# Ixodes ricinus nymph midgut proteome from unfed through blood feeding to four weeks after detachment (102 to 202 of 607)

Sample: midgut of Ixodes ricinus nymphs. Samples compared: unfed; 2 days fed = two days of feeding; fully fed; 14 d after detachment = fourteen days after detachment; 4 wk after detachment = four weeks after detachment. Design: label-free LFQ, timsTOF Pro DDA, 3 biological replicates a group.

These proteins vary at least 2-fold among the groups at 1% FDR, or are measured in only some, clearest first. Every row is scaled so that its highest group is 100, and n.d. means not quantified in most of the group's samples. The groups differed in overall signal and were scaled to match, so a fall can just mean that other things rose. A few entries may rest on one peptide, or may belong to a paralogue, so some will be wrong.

Gene or accession	Protein name	unfed	2 days fed	fully fed	14 d after detachment	4 wk after detachment
V5HPS8	Putative actin-binding lim zn-finger protein limatin involved in axon guidance	100	n.d.	14	n.d.	n.d.
seqSigP-758276	putative alpha-d-galactosidase melibiase - signalP detected SAMPLES: mean_LFQ_UF_n-18, mean_LFQ_FF_n-17, mean_LFQ_14AD_n-18, mean_LFQ_4wAD_n-20	20	n.d.	10	35	100
V5GJN1	Putative vitellogenin-2	24	n.d.	n.d.	10	100
V5HYT0	Putative upheld	74	100	68	15	12
seqSigP-653467	putative ml domain-containing protein - signalP detected SAMPLES: mean_LFQ_FF_n-17, mean_LFQ_14AD_n-20, mean_LFQ_4wAD_n-20	n.d.	n.d.	5	100	89
A0A0K8R9U9	Peptidyl-prolyl cis-trans isomerase	32	100	47	n.d.	10
A0A0K8RGG2	Heat shock protein 83	14	80	100	53	63
JAP70306.1	putative ribosomal protein l19, partial	26	100	9	n.d.	n.d.
Irseq_955531	putative aminomethyl transferase SAMPLES: mean_LFQ_UF_n-21, mean_LFQ_2D_n-20, mean_LFQ_FF_n-21, mean_LFQ_14AD_n-19, mean_LFQ_4wAD_n-18	100	43	76	41	19
A0A0K8RAB8	Putative histone h1	100	55	28	18	30
A0A0K8RMQ6	Putative gamma-interferon inducible lysosomal thiol reductase	30	n.d.	13	100	39
V5ICT5	Putative conserved secreted protein	12	46	100	24	17
JAP70806.1	putative chymotrypsin-c precursor, partial	8	n.d.	25	100	62
JAP68975.1	putative innexin inx2	n.d.	n.d.	15	41	100
Irseq_1216273	putative cytochrome c oxidase subunit vb SAMPLES: mean_LFQ_UF_n-22, mean_LFQ_2D_n-23, mean_LFQ_FF_n-20	61	100	18	n.d.	n.d.
JAP74010.1	putative sorting nexin	12	100	20	24	13
A0A0K8RBC3	60S ribosomal protein L40	16	100	n.d.	n.d.	n.d.
V5HC21	Putative reeler	n.d.	100	14	n.d.	n.d.
JAP71829.1	putative ubiquinone oxidoreductase ndufa8/pgiv/19 kda subunit	83	100	11	n.d.	n.d.
A0A090XAT2	Putative farnesoic acid o-methyltransferase	37	100	16	22	16
A0A0K8RKK9	Putative glutaredoxin	100	86	12	n.d.	n.d.
Irseq_730322	putative nadp-dependent isocitrate dehydrogenase SAMPLES: mean_LFQ_FF_n-20, mean_LFQ_14AD_n-21, mean_LFQ_4wAD_n-22	n.d.	n.d.	20	58	100
V5IFS7	Cytochrome b-c1 complex subunit Rieske, mitochondrial	63	100	13	n.d.	n.d.
A0A0K8RHY9	40S ribosomal protein S12	30	100	29	18	21
JAP75366.1	putative heat shock protein	59	100	17	19	14
Irseq_780802	putative cathepsin b - signalP detected SAMPLES: mean_LFQ_UF_n-20, mean_LFQ_2D_n-20, mean_LFQ_FF_n-22, mean_LFQ_14AD_n-21, mean_LFQ_4wAD_n-21	24	22	70	83	100
Irseq_798526	putative manganese superoxide dismutase ixodes ricinus SAMPLES: mean_LFQ_UF_n-20, mean_LFQ_2D_n-16	100	11	n.d.	n.d.	n.d.
V5HTM7	Putative conserved secreted protein	19	74	100	84	66
V5I066	Putative heteroproteinous nuclear ribonucleoprotein u-like 1	100	38	32	n.d.	17
A0A0K8RIX4	Catalase	n.d.	n.d.	18	85	100
Irseq_1001699	putative f0f1 atp synthase SAMPLES: mean_LFQ_UF_n-24, mean_LFQ_2D_n-23, mean_LFQ_FF_n-23, mean_LFQ_14AD_n-22, mean_LFQ_4wAD_n-21	100	78	73	30	15
A0A0K8RC31	Putative macrophage migration inhibitory factor	100	57	23	35	44
JAP74897.1	putative trna-binding protein	49	100	17	n.d.	n.d.
V5IHW2	Peptidyl-prolyl cis-trans isomerase	100	42	19	52	59
JAP73974.1	putative fatty acid-binding protein fabp	21	49	39	100	81
A0A090X8D5	Putative ribosomal protein l26	92	100	17	n.d.	n.d.
V5GZD5	Putative hu li tai shao	100	54	41	24	24
V5H0H2	Putative grp-3 322 glycine rich family	100	99	36	26	29
Irseq_958027	putative nad+ adp-ribosyltransferase - probable fragment SAMPLES: mean_LFQ_UF_n-19, mean_LFQ_FF_n-16	100	n.d.	15	n.d.	n.d.
A0A0K8RNS1	Putative thioredoxin-like protein	55	100	14	n.d.	n.d.
JAP73990.1	putative 60s ribosomal protein l24	34	100	13	n.d.	n.d.
Irseq_644106	putative protein SAMPLES: mean_LFQ_UF_n-17, mean_LFQ_2D_n-18, mean_LFQ_FF_n-19, mean_LFQ_14AD_n-19, mean_LFQ_4wAD_n-18	25	21	60	100	59
A0A0K8RA47	Ferritin	100	23	19	23	22
V5H035	Putative cellular response to hypoxia	100	46	16	n.d.	n.d.
V5ICU1	Putative nucleolar	100	71	16	n.d.	n.d.
V5HWY1	Putative secreted protein	n.d.	100	12	n.d.	n.d.
V5HQ82	Putative tho complex subunit 4	100	75	19	10	17
A0A0K8RI09	Peptidylprolyl isomerase	n.d.	18	59	100	89
JAP72638.1	putative prohibitin	100	39	55	36	14
Irseq_741641	putative protein - signalP detected - 3 predicted membrane helices SAMPLES: mean_LFQ_UF_n-20, mean_LFQ_2D_n-17	100	14	n.d.	n.d.	n.d.
A0A0K8RE86	Putative heat shock protein	42	100	18	16	19
seqSigP-940756	Conserved secreted protein precursor SAMPLES: mean_LFQ_UF_n-21, mean_LFQ_2D_n-20, mean_LFQ_FF_n-18	100	23	9	n.d.	n.d.
JAP75195.1	putative secreted protein precursor	19	100	23	12	11
A0A131XUJ4	Putative elongation factor 1-beta	48	100	30	32	15
V5HIZ5	Beta-N-acetylhexosaminidase	87	100	18	26	27
Irseq_983497	putative rab gtpase family 1 includes the protein ypt1 SAMPLES: mean_LFQ_UF_n-18, mean_LFQ_2D_n-19, mean_LFQ_FF_n-21, mean_LFQ_14AD_n-20, mean_LFQ_4wAD_n-20	24	40	89	100	95
JAP71858.1	putative ubiquinone oxidoreductase ndufa2/b8 subunit	46	100	14	n.d.	n.d.
V5ICT0	Phospholipase B-like	n.d.	16	n.d.	n.d.	100
A0A6B0VB44	Putative rna-binding protein	100	74	21	n.d.	n.d.
seqSigP-1078454		n.d.	100	48	17	10
A0A0K8RKN6	Putative hydroxyacylglutathione hydrolase	100	75	26	71	71
JAP73079.1	putative phosphoribosylpyrophosphate synthetase-associated protein, partial	n.d.	10	56	36	100
Irseq_757946	putative tropomyosin isoform x11 SAMPLES: mean_LFQ_UF_n-22, mean_LFQ_2D_n-21, mean_LFQ_FF_n-20, mean_LFQ_14AD_n-19, mean_LFQ_4wAD_n-19	100	63	26	22	22
JAP71131.1	putative synaptic vesicle membrane protein vat-1 log-like isoform x1	19	n.d.	27	56	100
JAP73987.1	putative ribosomal protein l36	15	100	n.d.	n.d.	n.d.
V5IF88	Probable methylmalonate-semialdehyde dehydrogenase	20	17	100	21	18
seqSigP-793293	putative succinate dehydrogenase SAMPLES: mean_LFQ_UF_n-18, mean_LFQ_2D_n-19, mean_LFQ_FF_n-19, mean_LFQ_14AD_n-17, mean_LFQ_4wAD_n-17	39	100	60	22	19
A0A090XD06	Putative cathepsin b-like cysteine protease form 1	n.d.	23	69	88	100
JAP72435.1	putative fructose-16-bisphosphatase	72	31	75	99	100
V5HYR3	Putative prohibitins and stomatins of the pid superfamily	100	n.d.	13	n.d.	n.d.
V5HJY9	Putative substrate adhesion-dependent cell spreading	100	26	30	20	17
A0A0K8RAF0	Putative er protein with keel retention signal	n.d.	100	11	n.d.	n.d.
Irseq_956607		19	100	63	52	58
JAP72036.1	putative 5'-phosphoribosylglycinamide formyltransferase	25	28	92	100	76
seqSigP-830581		28	30	68	100	89
seqSigP-1101702	Conserved secreted protein precursor SAMPLES: mean_LFQ_UF_n-19, mean_LFQ_2D_n-19, mean_LFQ_FF_n-21, mean_LFQ_14AD_n-21, mean_LFQ_4wAD_n-20	21	20	66	100	58
Irseq_1010730	putative mucin SAMPLES: mean_LFQ_2D_n-20, mean_LFQ_FF_n-22, mean_LFQ_14AD_n-22, mean_LFQ_4wAD_n-22	n.d.	21	43	100	89
JAP75080.1	putative dna-directed rna polymerase i subunit rpa49-like protein	49	26	16	47	100
JAP73995.1	putative ribosomal protein l12	79	100	51	n.d.	16
JAB80468.1	putative u2 snrnp splicing factor small subunit	100	96	22	n.d.	n.d.
A0A090XDF4	Putative glycine-rich secreted protein 95	100	44	39	26	11
V5HKG8	Putative cysteine s-methyltransferase	100	n.d.	33	40	73
B6V3B5	Glutathione peroxidase	27	76	100	96	61
JAP70973.1	putative rna-binding protein lark, partial	100	93	31	n.d.	21
V5HJL9	Putative far upstream element fuse binding protein 1	84	100	32	25	16
V5HZA2	Putative splicing factor proline-and glutamine-rich	100	13	13	n.d.	14
Irseq_796984	putative classical SAMPLES: mean_LFQ_FF_n-19, mean_LFQ_14AD_n-20, mean_LFQ_4wAD_n-20	n.d.	n.d.	18	100	59
V5HI29	Putative ankyrin	100	12	19	n.d.	n.d.
Irseq_719159	putative ubiquinol cytochrome c reductase SAMPLES: mean_LFQ_UF_n-20, mean_LFQ_2D_n-21, mean_LFQ_FF_n-21, mean_LFQ_14AD_n-18, mean_LFQ_4wAD_n-18	86	91	100	26	20
V5GWK8	Eukaryotic translation initiation factor 3 subunit A	79	100	53	27	31
V5I5E2	Phospholipase B-like	n.d.	18	24	93	100
JAP70141.1	hypothetical protein	n.d.	n.d.	n.d.	16	100
A0A0K8R3S4	Protein disulfide-isomerase	23	70	100	86	83
Irseq_1021225	putative glutathione s-transferase SAMPLES: mean_LFQ_FF_n-18, mean_LFQ_14AD_n-19, mean_LFQ_4wAD_n-19	n.d.	n.d.	21	63	100
JAP73996.1	putative 40s ribosomal protein s27a, partial	44	54	22	59	100
Irseq_1007118	putative cytochrome c oxidase subunit vib isoform 1 SAMPLES: mean_LFQ_UF_n-21, mean_LFQ_2D_n-22, mean_LFQ_FF_n-20	42	100	26	n.d.	n.d.
Irseq_1056490	putative cathepsin d SAMPLES: mean_LFQ_UF_n-19, mean_LFQ_2D_n-20, mean_LFQ_FF_n-20, mean_LFQ_14AD_n-20, mean_LFQ_4wAD_n-21	30	54	43	63	100
V5H217	Beta-hexosaminidase	20	67	23	68	100
V5I2X9	Putative cathepsin b	32	41	69	95	100
Irseq_941602	putative ca2+-binding actin-bundling protein actinin SAMPLES: mean_LFQ_UF_n-20, mean_LFQ_2D_n-20, mean_LFQ_FF_n-21, mean_LFQ_14AD_n-19, mean_LFQ_4wAD_n-19	46	41	100	21	42
V5IF43	Putative lamin	100	71	30	18	37